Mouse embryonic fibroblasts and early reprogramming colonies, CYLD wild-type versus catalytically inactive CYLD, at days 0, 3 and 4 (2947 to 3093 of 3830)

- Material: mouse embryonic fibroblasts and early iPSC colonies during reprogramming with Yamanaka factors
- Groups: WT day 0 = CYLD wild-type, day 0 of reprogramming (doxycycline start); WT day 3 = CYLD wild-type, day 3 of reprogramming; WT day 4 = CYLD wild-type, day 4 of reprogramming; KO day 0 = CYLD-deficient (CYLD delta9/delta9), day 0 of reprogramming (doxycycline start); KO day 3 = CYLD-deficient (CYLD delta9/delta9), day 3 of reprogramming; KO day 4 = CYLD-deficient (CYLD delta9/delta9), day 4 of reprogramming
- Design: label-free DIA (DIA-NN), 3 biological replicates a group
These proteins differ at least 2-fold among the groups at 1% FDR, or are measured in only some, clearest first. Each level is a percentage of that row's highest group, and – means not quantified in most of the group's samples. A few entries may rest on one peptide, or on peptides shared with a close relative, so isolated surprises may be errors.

- Selenow, Selenoprotein W | WT day 0 = 100, WT day 3 = 54, WT day 4 = 96, KO day 0 = 40, KO day 3 = 59, KO day 4 = 34
- Gpr156, Probable G-protein coupled receptor 156 | WT day 0 = 53, WT day 3 = 53, WT day 4 = –, KO day 0 = 100, KO day 3 = 33, KO day 4 = 40
- Ppp1r14a, Protein phosphatase 1 regulatory subunit 14A | WT day 0 = 100, WT day 3 = 50, WT day 4 = 69, KO day 0 = 56, KO day 3 = 51, KO day 4 = 32
- Dctn3, Dynactin subunit 3 | WT day 0 = 100, WT day 3 = 73, WT day 4 = 71, KO day 0 = 54, KO day 3 = 57, KO day 4 = 41
- Ccl2, C-C motif chemokine 2 | WT day 0 = –, WT day 3 = –, WT day 4 = –, KO day 0 = 100, KO day 3 = 34, KO day 4 = –
- Tex264, Testis-expressed protein 264 homolog | WT day 0 = 56, WT day 3 = 47, WT day 4 = 62, KO day 0 = 100, KO day 3 = 81, KO day 4 = 71
- Mrpl30, Large ribosomal subunit protein uL30m | WT day 0 = 44, WT day 3 = 54, WT day 4 = 59, KO day 0 = 62, KO day 3 = 100, KO day 4 = 96
- Prc1, Protein regulator of cytokinesis 1 | WT day 0 = 100, WT day 3 = 59, WT day 4 = 46, KO day 0 = 96, KO day 3 = 63, KO day 4 = 75
- Tor1a, Torsin-1A | WT day 0 = 100, WT day 3 = 33, WT day 4 = 29, KO day 0 = 55, KO day 3 = 61, KO day 4 = 58
- Ankrd28, Serine/threonine-protein phosphatase 6 regulatory ankyrin repeat subunit A | WT day 0 = 100, WT day 3 = 47, WT day 4 = 69, KO day 0 = –, KO day 3 = 32, KO day 4 = 42
- Rragc, Ras-related GTP-binding protein C | WT day 0 = 100, WT day 3 = 51, WT day 4 = 67, KO day 0 = 73, KO day 3 = 52, KO day 4 = 47
- Dcun1d3, DCN1-like protein 3 | WT day 0 = 46, WT day 3 = 46, WT day 4 = 59, KO day 0 = 100, KO day 3 = 60, KO day 4 = 64
- Znhit1, Zinc finger HIT domain-containing protein 1 | WT day 0 = 88, WT day 3 = 48, WT day 4 = 34, KO day 0 = 100, KO day 3 = 38, KO day 4 = 56
- Ndrg3, Protein NDRG3 | WT day 0 = 59, WT day 3 = 88, WT day 4 = 100, KO day 0 = 49, KO day 3 = 53, KO day 4 = 59
- Lars2, Probable leucine--tRNA ligase, mitochondrial | WT day 0 = 46, WT day 3 = 74, WT day 4 = 68, KO day 0 = 77, KO day 3 = 92, KO day 4 = 100
- Atp6v1g1, V-type proton ATPase subunit G 1 | WT day 0 = 56, WT day 3 = 46, WT day 4 = 61, KO day 0 = 100, KO day 3 = 78, KO day 4 = 48
- Foxk2, Forkhead box protein K2 | WT day 0 = 93, WT day 3 = 64, WT day 4 = 29, KO day 0 = 59, KO day 3 = 78, KO day 4 = 100
- Spats2, Spermatogenesis-associated serine-rich protein 2 | WT day 0 = 100, WT day 3 = 82, WT day 4 = 81, KO day 0 = 64, KO day 3 = 49, KO day 4 = 50
- Saysd1, SAYSvFN domain-containing protein 1 | WT day 0 = 100, WT day 3 = 30, WT day 4 = 52, KO day 0 = 82, KO day 3 = 77, KO day 4 = 72
- Ngly1, Peptide-N(4)-(N-acetyl-beta-glucosaminyl)asparagine amidase | WT day 0 = 98, WT day 3 = 100, WT day 4 = 98, KO day 0 = 84, KO day 3 = 42, KO day 4 = 42
- Acadl, Long-chain specific acyl-CoA dehydrogenase, mitochondrial | WT day 0 = 66, WT day 3 = 38, WT day 4 = 52, KO day 0 = 100, KO day 3 = 83, KO day 4 = 70
- Ncapg, Non-SMC condensin I complex, subunit G | WT day 0 = 64, WT day 3 = 100, WT day 4 = 78, KO day 0 = 42, KO day 3 = 59, KO day 4 = 69
- Ptprz1, Receptor-type tyrosine-protein phosphatase zeta | WT day 0 = 66, WT day 3 = 73, WT day 4 = 33, KO day 0 = 34, KO day 3 = 89, KO day 4 = 100
- Scamp4, Secretory carrier-associated membrane protein 4 | WT day 0 = 48, WT day 3 = 47, WT day 4 = 62, KO day 0 = 100, KO day 3 = 95, KO day 4 = 79
- Ttc7a, Tetratricopeptide repeat protein 7A | WT day 0 = 36, WT day 3 = 65, WT day 4 = 81, KO day 0 = 68, KO day 3 = 63, KO day 4 = 100
- Rbmx2, RNA-binding motif protein, X-linked 2 | WT day 0 = 47, WT day 3 = 47, WT day 4 = 44, KO day 0 = 100, KO day 3 = 63, KO day 4 = 79
- Ndc1, Nucleoporin NDC1 | WT day 0 = 54, WT day 3 = 49, WT day 4 = 51, KO day 0 = 59, KO day 3 = 86, KO day 4 = 100
- Col6a3, Collagen, type VI, alpha 3 | WT day 0 = 100, WT day 3 = 36, WT day 4 = 53, KO day 0 = 83, KO day 3 = 51, KO day 4 = 31
- Dnm1/Dnm2, Dynamin-1 | WT day 0 = 70, WT day 3 = 83, WT day 4 = 100, KO day 0 = 38, KO day 3 = 53, KO day 4 = 53
- Rps12, Small ribosomal subunit protein eS12 | WT day 0 = 59, WT day 3 = 100, WT day 4 = 79, KO day 0 = 36, KO day 3 = 45, KO day 4 = 47
- Syvn1, E3 ubiquitin-protein ligase synoviolin | WT day 0 = 95, WT day 3 = 34, WT day 4 = 56, KO day 0 = 100, KO day 3 = 68, KO day 4 = 62
- Pgrmc2, Membrane-associated progesterone receptor component 2 | WT day 0 = 81, WT day 3 = 42, WT day 4 = 49, KO day 0 = 100, KO day 3 = 83, KO day 4 = 85
- Emc6, ER membrane protein complex subunit 6 | WT day 0 = 91, WT day 3 = 34, WT day 4 = 50, KO day 0 = 100, KO day 3 = 66, KO day 4 = 63
- Commd4, COMM domain-containing protein 4 | WT day 0 = 52, WT day 3 = 100, WT day 4 = 93, KO day 0 = 44, KO day 3 = 86, KO day 4 = 77
- Rnft1, E3 ubiquitin-protein ligase RNFT1 | WT day 0 = 76, WT day 3 = 45, WT day 4 = 39, KO day 0 = 100, KO day 3 = 60, KO day 4 = 61
- Nudt14, Uridine diphosphate glucose pyrophosphatase NUDT14 | WT day 0 = 60, WT day 3 = 87, WT day 4 = 100, KO day 0 = 44, KO day 3 = 45, KO day 4 = 43
- Ccdc86, Coiled-coil domain-containing protein 86 | WT day 0 = 55, WT day 3 = 50, WT day 4 = 46, KO day 0 = 72, KO day 3 = 76, KO day 4 = 100
- Chp1, Calcineurin B homologous protein 1 | WT day 0 = 48, WT day 3 = 48, WT day 4 = 47, KO day 0 = 100, KO day 3 = 81, KO day 4 = 81
- FRRS1, Ferric-chelate reductase 1 | WT day 0 = 43, WT day 3 = 68, WT day 4 = 70, KO day 0 = 100, KO day 3 = 90, KO day 4 = 95
- Uqcr10, Cytochrome b-c1 complex subunit 9 | WT day 0 = 60, WT day 3 = 40, WT day 4 = 51, KO day 0 = 100, KO day 3 = 84, KO day 4 = 99
- Atp5mk, ATP synthase F(0) complex subunit k, mitochondrial | WT day 0 = 100, WT day 3 = 49, WT day 4 = 49, KO day 0 = 95, KO day 3 = 92, KO day 4 = 96
- Gmds, GDP-mannose 4,6 dehydratase | WT day 0 = 100, WT day 3 = 82, WT day 4 = 91, KO day 0 = 34, KO day 3 = 55, KO day 4 = 50
- Lias, Lipoyl synthase, mitochondrial | WT day 0 = 46, WT day 3 = 63, WT day 4 = 55, KO day 0 = 47, KO day 3 = 83, KO day 4 = 100
- Rdh10, Retinol dehydrogenase 10 | WT day 0 = 99, WT day 3 = –, WT day 4 = 31, KO day 0 = 100, KO day 3 = 64, KO day 4 = 32
- Cnot10, CCR4-NOT transcription complex subunit 10 | WT day 0 = 93, WT day 3 = 88, WT day 4 = 100, KO day 0 = 49, KO day 3 = 51, KO day 4 = 49
- Cdc37, Hsp90 co-chaperone Cdc37 | WT day 0 = 40, WT day 3 = 99, WT day 4 = 100, KO day 0 = 42, KO day 3 = 48, KO day 4 = 46
- Nmt2, Glycylpeptide N-tetradecanoyltransferase 2 | WT day 0 = 44, WT day 3 = 100, WT day 4 = 93, KO day 0 = 45, KO day 3 = 58, KO day 4 = 62
- Fam162a, Protein FAM162A | WT day 0 = 74, WT day 3 = 42, WT day 4 = 51, KO day 0 = 78, KO day 3 = 100, KO day 4 = 79
- Tarbp2, RISC-loading complex subunit TARBP2 | WT day 0 = 65, WT day 3 = 100, WT day 4 = 84, KO day 0 = 54, KO day 3 = 42, KO day 4 = 47
- Retreg3, Reticulophagy regulator 3 | WT day 0 = 52, WT day 3 = 40, WT day 4 = 40, KO day 0 = 100, KO day 3 = 67, KO day 4 = 57
- Tsen2, tRNA-splicing endonuclease subunit Sen2 | WT day 0 = 69, WT day 3 = 100, WT day 4 = 69, KO day 0 = 59, KO day 3 = 33, KO day 4 = 42
- Top1mt, DNA topoisomerase I, mitochondrial | WT day 0 = 50, WT day 3 = 48, WT day 4 = 65, KO day 0 = 80, KO day 3 = 74, KO day 4 = 100
- Fam83d, Protein FAM83D | WT day 0 = 100, WT day 3 = 55, WT day 4 = 61, KO day 0 = 36, KO day 3 = 37, KO day 4 = 60
- Pias4, E3 SUMO-protein ligase PIAS4 | WT day 0 = 100, WT day 3 = 92, WT day 4 = 73, KO day 0 = 29, KO day 3 = 54, KO day 4 = 44
- Stard7, StAR-related lipid transfer protein 7, mitochondrial | WT day 0 = 70, WT day 3 = 77, WT day 4 = 57, KO day 0 = 33, KO day 3 = 65, KO day 4 = 100
- Tor1aip2, Torsin-1A-interacting protein 2 | WT day 0 = 65, WT day 3 = 47, WT day 4 = 47, KO day 0 = 100, KO day 3 = 69, KO day 4 = 67
- Ube2e3/Ube2e2, Ubiquitin-conjugating enzyme E2 E3 | WT day 0 = –, WT day 3 = 100, WT day 4 = 77, KO day 0 = –, KO day 3 = 32, KO day 4 = –
- Srsf5/Srsf6/Srsf4, Serine/arginine-rich splicing factor 5 | WT day 0 = 33, WT day 3 = 81, WT day 4 = 84, KO day 0 = 86, KO day 3 = 100, KO day 4 = 88
- Mtch1, Mitochondrial carrier homolog 1 | WT day 0 = 64, WT day 3 = 46, WT day 4 = 51, KO day 0 = 100, KO day 3 = 95, KO day 4 = 84
- Cd151, CD151 antigen | WT day 0 = 67, WT day 3 = 39, WT day 4 = 50, KO day 0 = 100, KO day 3 = 59, KO day 4 = 52
- Tubb2b, Tubulin beta-2B chain | WT day 0 = 50, WT day 3 = 78, WT day 4 = 100, KO day 0 = 36, KO day 3 = 58, KO day 4 = 44
- Vps33b, Vacuolar protein sorting-associated protein 33B | WT day 0 = 41, WT day 3 = 82, WT day 4 = 100, KO day 0 = 51, KO day 3 = 63, KO day 4 = 65
- Stip1, Stress-induced-phosphoprotein 1 | WT day 0 = 61, WT day 3 = 100, WT day 4 = 87, KO day 0 = 47, KO day 3 = 54, KO day 4 = 50
- Fer, Tyrosine-protein kinase Fer | WT day 0 = 100, WT day 3 = 79, WT day 4 = 84, KO day 0 = 44, KO day 3 = 34, KO day 4 = 46
- Rabif, Guanine nucleotide exchange factor MSS4 | WT day 0 = –, WT day 3 = 100, WT day 4 = 75, KO day 0 = –, KO day 3 = 46, KO day 4 = 30
- Taf4b, Transcription initiation factor TFIID subunit 4B | WT day 0 = 41, WT day 3 = 61, WT day 4 = 54, KO day 0 = 53, KO day 3 = 100, KO day 4 = –
- Eps8l2, Epidermal growth factor receptor kinase substrate 8-like protein 2 | WT day 0 = –, WT day 3 = 35, WT day 4 = 100, KO day 0 = –, KO day 3 = –, KO day 4 = –
- Stim2, Stromal interaction molecule 2 | WT day 0 = 86, WT day 3 = 40, WT day 4 = 61, KO day 0 = 100, KO day 3 = 51, KO day 4 = 53
- Fbxo28, F-box only protein 28 | WT day 0 = 100, WT day 3 = 55, WT day 4 = 48, KO day 0 = 96, KO day 3 = 77, KO day 4 = 76
- Mvk, Mevalonate kinase | WT day 0 = 100, WT day 3 = 56, WT day 4 = 54, KO day 0 = –, KO day 3 = 33, KO day 4 = –
- Mgp, Matrix Gla protein | WT day 0 = 71, WT day 3 = 29, WT day 4 = 51, KO day 0 = 100, KO day 3 = 64, KO day 4 = 53
- Arglu1, Arginine and glutamate-rich protein 1 | WT day 0 = 40, WT day 3 = 83, WT day 4 = 78, KO day 0 = 100, KO day 3 = 89, KO day 4 = 93
- Golph3l, Golgi phosphoprotein 3-like | WT day 0 = 41, WT day 3 = 69, WT day 4 = 100, KO day 0 = 38, KO day 3 = 48, KO day 4 = 42
- Tma16, Translation machinery-associated protein 16 | WT day 0 = 43, WT day 3 = 98, WT day 4 = 75, KO day 0 = 51, KO day 3 = 83, KO day 4 = 100
- Rchy1, RING finger and CHY zinc finger domain-containing protein 1 | WT day 0 = 100, WT day 3 = 55, WT day 4 = 56, KO day 0 = –, KO day 3 = 49, KO day 4 = 33
- Mrps18b, Small ribosomal subunit protein mS40 | WT day 0 = 55, WT day 3 = 55, WT day 4 = 50, KO day 0 = 81, KO day 3 = 100, KO day 4 = 100
- Gnb4/Gnb1/Gnb2, Guanine nucleotide-binding protein subunit beta-4 | WT day 0 = 39, WT day 3 = 36, WT day 4 = 48, KO day 0 = 100, KO day 3 = 83, KO day 4 = 65
- Copz1, Coatomer subunit zeta-1 | WT day 0 = 27, WT day 3 = 100, WT day 4 = 72, KO day 0 = 27, KO day 3 = 39, KO day 4 = 42
- Prss35, Inactive serine protease 35 | WT day 0 = –, WT day 3 = 40, WT day 4 = 57, KO day 0 = –, KO day 3 = 100, KO day 4 = 74
- Nbeal2, Neurobeachin-like protein 2 | WT day 0 = –, WT day 3 = 89, WT day 4 = 100, KO day 0 = 54, KO day 3 = 46, KO day 4 = 55
- Rnase4, Ribonuclease 4 | WT day 0 = 60, WT day 3 = 39, WT day 4 = 51, KO day 0 = 100, KO day 3 = 95, KO day 4 = 75
- Lman2l, VIP36-like protein | WT day 0 = 79, WT day 3 = 35, WT day 4 = 37, KO day 0 = 100, KO day 3 = 61, KO day 4 = 57
- Casp3, Caspase-3 | WT day 0 = 83, WT day 3 = 100, WT day 4 = 90, KO day 0 = 40, KO day 3 = 56, KO day 4 = 50
- Snx6, Sorting nexin-6 | WT day 0 = 56, WT day 3 = 75, WT day 4 = 100, KO day 0 = 49, KO day 3 = 67, KO day 4 = 55
- Loxl4, Lysyl oxidase homolog 4 | WT day 0 = 71, WT day 3 = 50, WT day 4 = 49, KO day 0 = 100, KO day 3 = 39, KO day 4 = 38
- Mesd, LRP chaperone MESD | WT day 0 = 60, WT day 3 = 50, WT day 4 = 58, KO day 0 = 100, KO day 3 = 97, KO day 4 = 96
- Dpm1, Dolichol-phosphate mannosyltransferase subunit 1 | WT day 0 = 100, WT day 3 = 37, WT day 4 = 48, KO day 0 = 96, KO day 3 = 57, KO day 4 = 58
- Fmc1, Protein FMC1 homolog | WT day 0 = 37, WT day 3 = 91, WT day 4 = 55, KO day 0 = 76, KO day 3 = 88, KO day 4 = 100
- Cops4, COP9 signalosome complex subunit 4 | WT day 0 = 72, WT day 3 = 100, WT day 4 = 82, KO day 0 = 38, KO day 3 = 63, KO day 4 = 57
- Tbc1d4, TBC1 domain family member 4 | WT day 0 = –, WT day 3 = 100, WT day 4 = 99, KO day 0 = –, KO day 3 = 38, KO day 4 = 58
- Ogdh, 2-oxoglutarate dehydrogenase complex component E1 | WT day 0 = 61, WT day 3 = 43, WT day 4 = 54, KO day 0 = 100, KO day 3 = 80, KO day 4 = 78
- Trip11, Thyroid hormone receptor interactor 11 | WT day 0 = 92, WT day 3 = 50, WT day 4 = 57, KO day 0 = 100, KO day 3 = 55, KO day 4 = 48
- Abhd14b, Putative protein-lysine deacylase ABHD14B | WT day 0 = –, WT day 3 = 91, WT day 4 = 100, KO day 0 = –, KO day 3 = 47, KO day 4 = 39
- Tgfbr2, TGF-beta receptor type-2 | WT day 0 = 95, WT day 3 = 54, WT day 4 = 40, KO day 0 = 100, KO day 3 = 42, KO day 4 = 27
- Etfb, Electron transfer flavoprotein subunit beta | WT day 0 = 65, WT day 3 = 45, WT day 4 = 51, KO day 0 = 100, KO day 3 = 78, KO day 4 = 89
- Notch1, Neurogenic locus notch homolog protein 1 | WT day 0 = 100, WT day 3 = 33, WT day 4 = –, KO day 0 = 91, KO day 3 = 55, KO day 4 = 71
- Sh3bp2, SH3 domain-binding protein 2 | WT day 0 = –, WT day 3 = 97, WT day 4 = 100, KO day 0 = –, KO day 3 = 41, KO day 4 = 55
- Rhbdf2, Inactive rhomboid protein 2 | WT day 0 = –, WT day 3 = 51, WT day 4 = 43, KO day 0 = 69, KO day 3 = 97, KO day 4 = 100
- Shprh, E3 ubiquitin-protein ligase SHPRH | WT day 0 = 44, WT day 3 = 64, WT day 4 = 43, KO day 0 = 37, KO day 3 = 70, KO day 4 = 100
- Ripk3, Receptor-interacting serine/threonine-protein kinase 3 | WT day 0 = 62, WT day 3 = 77, WT day 4 = 100, KO day 0 = 44, KO day 3 = 53, KO day 4 = 56
- Kifc1, Kinesin-like protein KIFC1 | WT day 0 = 63, WT day 3 = 58, WT day 4 = 47, KO day 0 = 78, KO day 3 = 79, KO day 4 = 100
- Pxylp1, 2-phosphoxylose phosphatase 1 | WT day 0 = 71, WT day 3 = 38, WT day 4 = 76, KO day 0 = 100, KO day 3 = 57, KO day 4 = 56
- Rprd1a, Regulation of nuclear pre-mRNA domain-containing protein 1A | WT day 0 = 46, WT day 3 = 100, WT day 4 = 79, KO day 0 = 34, KO day 3 = 46, KO day 4 = 57
- Ptprj, Receptor-type tyrosine-protein phosphatase eta | WT day 0 = 64, WT day 3 = 73, WT day 4 = 100, KO day 0 = 28, KO day 3 = 65, KO day 4 = 87
- Fv4, Retrovirus-related Env polyprotein from Fv-4 locus | WT day 0 = 48, WT day 3 = 42, WT day 4 = 41, KO day 0 = 44, KO day 3 = 100, KO day 4 = 88
- Rere, Arginine-glutamic acid dipeptide repeats protein | WT day 0 = 45, WT day 3 = 76, WT day 4 = 61, KO day 0 = 48, KO day 3 = 75, KO day 4 = 100
- Tmem39b, Transmembrane protein 39B | WT day 0 = 85, WT day 3 = 56, WT day 4 = 47, KO day 0 = 100, KO day 3 = 81, KO day 4 = 92
- Ptrh2, Peptidyl-tRNA hydrolase 2, mitochondrial | WT day 0 = 51, WT day 3 = 46, WT day 4 = 56, KO day 0 = 59, KO day 3 = 100, KO day 4 = 95
- Cdk6, Cyclin-dependent kinase 6 | WT day 0 = 100, WT day 3 = 80, WT day 4 = 68, KO day 0 = 41, KO day 3 = 59, KO day 4 = 41
- Glt1d1, Glycosyltransferase 1 domain-containing protein 1 | WT day 0 = –, WT day 3 = 94, WT day 4 = 100, KO day 0 = –, KO day 3 = –, KO day 4 = 43
- Selenon, Selenoprotein N | WT day 0 = 85, WT day 3 = 41, WT day 4 = 40, KO day 0 = 100, KO day 3 = 45, KO day 4 = 67
- Nat9, Alpha/beta-tubulin-N-acetyltransferase 9 | WT day 0 = –, WT day 3 = 100, WT day 4 = 94, KO day 0 = –, KO day 3 = 41, KO day 4 = 62
- Med18, Mediator of RNA polymerase II transcription subunit 18 | WT day 0 = 41, WT day 3 = 100, WT day 4 = 62, KO day 0 = 66, KO day 3 = 88, KO day 4 = 93
- Stk25, Serine/threonine-protein kinase 25 | WT day 0 = 100, WT day 3 = 35, WT day 4 = 51, KO day 0 = 43, KO day 3 = 37, KO day 4 = 37
- Tuba3a, Tubulin alpha-3 chain | WT day 0 = 100, WT day 3 = 64, WT day 4 = 84, KO day 0 = –, KO day 3 = 38, KO day 4 = –
- Glg1, Golgi apparatus protein 1 | WT day 0 = 56, WT day 3 = 46, WT day 4 = 55, KO day 0 = 100, KO day 3 = 85, KO day 4 = 71
- Rpe65, Retinoid isomerohydrolase | WT day 0 = 100, WT day 3 = 26, WT day 4 = 55, KO day 0 = –, KO day 3 = 70, KO day 4 = 66
- Bfar, Bifunctional apoptosis regulator | WT day 0 = 64, WT day 3 = 28, WT day 4 = 34, KO day 0 = 100, KO day 3 = 57, KO day 4 = 61
- Q9CR55, UPF0547 protein C16orf87 homolog | WT day 0 = 100, WT day 3 = 52, WT day 4 = 48, KO day 0 = 74, KO day 3 = 41, KO day 4 = 42
- Babam2, BRISC and BRCA1-A complex member 2 | WT day 0 = 72, WT day 3 = 84, WT day 4 = 100, KO day 0 = 45, KO day 3 = 55, KO day 4 = 67
- Niban1, Protein Niban 1 | WT day 0 = 100, WT day 3 = 68, WT day 4 = 88, KO day 0 = 88, KO day 3 = 77, KO day 4 = 36
- Slc33a1, Acetyl-coenzyme A transporter 1 | WT day 0 = 87, WT day 3 = 36, WT day 4 = 40, KO day 0 = 100, KO day 3 = 60, KO day 4 = 62
- Cmtm3, CKLF-like MARVEL transmembrane domain-containing protein 3 | WT day 0 = 44, WT day 3 = –, WT day 4 = –, KO day 0 = 100, KO day 3 = 46, KO day 4 = 35
- Synrg, Synergin gamma | WT day 0 = 91, WT day 3 = 86, WT day 4 = 100, KO day 0 = –, KO day 3 = 38, KO day 4 = 41
- Homer1, Homer protein homolog 1 | WT day 0 = 100, WT day 3 = 71, WT day 4 = 73, KO day 0 = 58, KO day 3 = 52, KO day 4 = 29
- Rab24, Ras-related protein Rab-24 | WT day 0 = 44, WT day 3 = 40, WT day 4 = 52, KO day 0 = 100, KO day 3 = 77, KO day 4 = 62
- Chd1, Chromodomain-helicase-DNA-binding protein 1 | WT day 0 = 45, WT day 3 = 100, WT day 4 = 91, KO day 0 = 62, KO day 3 = 84, KO day 4 = 94
- Cirbp, Cold-inducible RNA-binding protein | WT day 0 = 99, WT day 3 = 43, WT day 4 = 55, KO day 0 = 100, KO day 3 = 49, KO day 4 = 46
- Tfam, Transcription factor A, mitochondrial | WT day 0 = 57, WT day 3 = 50, WT day 4 = 47, KO day 0 = 72, KO day 3 = 83, KO day 4 = 100
- Slc25a11, Mitochondrial 2-oxoglutarate/malate carrier protein | WT day 0 = 92, WT day 3 = 42, WT day 4 = 49, KO day 0 = 100, KO day 3 = 91, KO day 4 = 71
- Cds2, Phosphatidate cytidylyltransferase 2 | WT day 0 = 82, WT day 3 = 43, WT day 4 = 52, KO day 0 = 100, KO day 3 = 71, KO day 4 = 64
- Gpalpp1, GPALPP motifs-containing protein 1 | WT day 0 = 53, WT day 3 = 100, WT day 4 = 100, KO day 0 = 57, KO day 3 = 40, KO day 4 = 45
- Zkscan3, Zinc finger protein with KRAB and SCAN domains 3 | WT day 0 = 33, WT day 3 = 63, WT day 4 = 53, KO day 0 = 100, KO day 3 = 76, KO day 4 = 92
- Mrps11, Small ribosomal subunit protein uS11m | WT day 0 = 52, WT day 3 = 45, WT day 4 = 47, KO day 0 = 56, KO day 3 = 77, KO day 4 = 100
- Traf6, TNF receptor-associated factor 6 | WT day 0 = 64, WT day 3 = 98, WT day 4 = 100, KO day 0 = 38, KO day 3 = 73, KO day 4 = 58
- Mbnl1, Muscleblind-like protein 1 | WT day 0 = 100, WT day 3 = 52, WT day 4 = 60, KO day 0 = 63, KO day 3 = 42, KO day 4 = 44
- Tbc1d13, TBC1 domain family member 13 | WT day 0 = 51, WT day 3 = 72, WT day 4 = 100, KO day 0 = 49, KO day 3 = 40, KO day 4 = 35
- Dipk2a, Divergent protein kinase domain 2A | WT day 0 = 56, WT day 3 = 46, WT day 4 = 54, KO day 0 = 100, KO day 3 = 66, KO day 4 = 79
- Npr2, Atrial natriuretic peptide receptor 2 | WT day 0 = 40, WT day 3 = 31, WT day 4 = –, KO day 0 = 100, KO day 3 = 57, KO day 4 = 47
- Nab1, NGFI-A-binding protein 1 | WT day 0 = 45, WT day 3 = 100, WT day 4 = 87, KO day 0 = 52, KO day 3 = 85, KO day 4 = 85
- Ccdc6, Coiled-coil domain-containing protein 6 | WT day 0 = 87, WT day 3 = 86, WT day 4 = 100, KO day 0 = 48, KO day 3 = 76, KO day 4 = 64
- Tecr, Very-long-chain enoyl-CoA reductase | WT day 0 = 98, WT day 3 = 39, WT day 4 = 49, KO day 0 = 100, KO day 3 = 79, KO day 4 = 68
- Znf280c, Zinc finger protein 280C | WT day 0 = 75, WT day 3 = 51, WT day 4 = 45, KO day 0 = 81, KO day 3 = 73, KO day 4 = 100
- Vapa, Vesicle-associated membrane protein-associated protein A | WT day 0 = 74, WT day 3 = 48, WT day 4 = 53, KO day 0 = 100, KO day 3 = 79, KO day 4 = 76
- Rrm2, Ribonucleoside-diphosphate reductase subunit M2 | WT day 0 = 92, WT day 3 = 100, WT day 4 = 72, KO day 0 = 41, KO day 3 = 46, KO day 4 = 48
- Nkiras2, NF-kappa-B inhibitor-interacting Ras-like protein 2 | WT day 0 = 75, WT day 3 = 98, WT day 4 = 100, KO day 0 = 47, KO day 3 = 74, KO day 4 = 81
- Leo1, RNA polymerase-associated protein LEO1 | WT day 0 = 39, WT day 3 = 100, WT day 4 = 76, KO day 0 = 81, KO day 3 = 75, KO day 4 = 87